## Frontal cortex proteome of spontaneously hypertensive and Wistar Kyoto rats at 30 and 40 weeks of age

The spontaneously hypertensive rat (SHR) is an inbred strain bred from Wistar Kyoto (WKY) stock that develops high blood pressure in early adulthood. Its normotensive WKY relatives serve as the reference strain. Frontal cortex from both strains was taken at 30 and 40 weeks of age, homogenized in a detergent buffer, and the cleared soluble extract was analysed by label-free proteomics. The aim was to look for brain changes that hypertension might share with Alzheimer's disease.

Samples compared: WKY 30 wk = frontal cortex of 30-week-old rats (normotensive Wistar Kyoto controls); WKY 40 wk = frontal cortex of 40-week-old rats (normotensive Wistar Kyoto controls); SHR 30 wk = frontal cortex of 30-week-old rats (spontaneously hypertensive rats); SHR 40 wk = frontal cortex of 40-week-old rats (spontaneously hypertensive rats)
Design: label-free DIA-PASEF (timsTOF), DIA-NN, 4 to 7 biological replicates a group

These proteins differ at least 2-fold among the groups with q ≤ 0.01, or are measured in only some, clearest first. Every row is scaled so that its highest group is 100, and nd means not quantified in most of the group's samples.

Gstt3 (glutathione transferase) [A0A8I5ZLR0] | WKY 30 wk = 21, WKY 40 wk = 23, SHR 30 wk = 99, SHR 40 wk = 100
Adpgk (ADP-dependent glucokinase) [G3V784] | WKY 30 wk = 32, WKY 40 wk = 30, SHR 30 wk = 98, SHR 40 wk = 100
Nme1 (Nucleoside diphosphate kinase A) [Q05982] | WKY 30 wk = 40, WKY 40 wk = 45, SHR 30 wk = 93, SHR 40 wk = 100
Flot2 (Flotillin-2) [Q9Z2S9] | WKY 30 wk = 30, WKY 40 wk = 35, SHR 30 wk = 70, SHR 40 wk = 100
Nol3 (Nucleolar protein 3) [Q62881] | WKY 30 wk = 93, WKY 40 wk = 100, SHR 30 wk = 40, SHR 40 wk = 37
Mvd (Diphosphomevalonate decarboxylase) [Q62967] | WKY 30 wk = 94, WKY 40 wk = 100, SHR 30 wk = 48, SHR 40 wk = 51
Flot1 (Flotillin-1) [Q9Z1E1] | WKY 30 wk = 32, WKY 40 wk = 37, SHR 30 wk = 71, SHR 40 wk = 100
Cryab (Alpha-crystallin B chain) [P23928] | WKY 30 wk = 40, WKY 40 wk = 39, SHR 30 wk = 100, SHR 40 wk = 93
Tmlhe (Trimethyllysine dioxygenase, mitochondrial) [Q91ZW6] | WKY 30 wk = 30, WKY 40 wk = 34, SHR 30 wk = 95, SHR 40 wk = 100
Man2c1 (Alpha-mannosidase 2C1) [P21139] | WKY 30 wk = 37, WKY 40 wk = 30, SHR 30 wk = 86, SHR 40 wk = 100
Tapbp (TAP binding protein) [A0A8I5ZLY7] | WKY 30 wk = 100, WKY 40 wk = 89, SHR 30 wk = 48, SHR 40 wk = 44
Dnajc28 (DnaJ heat shock protein family (Hsp40) member C28) [Q6AYG2] | WKY 30 wk = 46, WKY 40 wk = 33, SHR 30 wk = 100, SHR 40 wk = 85
Adhfe1 (Hydroxyacid-oxoacid transhydrogenase, mitochondrial) [Q4QQW3] | WKY 30 wk = 47, WKY 40 wk = 50, SHR 30 wk = 100, SHR 40 wk = 87
Slc22a23 (Solute carrier family 22 member 23) [Q9QZG1] | WKY 30 wk = 91, WKY 40 wk = 41, SHR 30 wk = 88, SHR 40 wk = 100
Lss (Lanosterol synthase) [P48450] | WKY 30 wk = 75, WKY 40 wk = 100, SHR 30 wk = 37, SHR 40 wk = 37
Mrpl14 (Large ribosomal subunit protein uL14m) [Q7M0E7] | WKY 30 wk = 100, WKY 40 wk = 81, SHR 30 wk = 61, SHR 40 wk = 36
Rbm8a (RNA-binding protein 8A) [Q27W01] | WKY 30 wk = 45, WKY 40 wk = 47, SHR 30 wk = 100, SHR 40 wk = 96

Most of the varying proteins separate the two strains at both ages rather than changing with age. Flotillin-1 and flotillin-2, glutathione transferase Gstt3, ADP-dependent glucokinase and alpha-crystallin B are higher in SHR, while the cholesterol-synthesis enzymes diphosphomevalonate decarboxylase and lanosterol synthase, along with Nol3 and Tapbp, are higher in WKY. Because the two strains also differ genetically, some of these differences may reflect inherited strain variants rather than the effects of high blood pressure.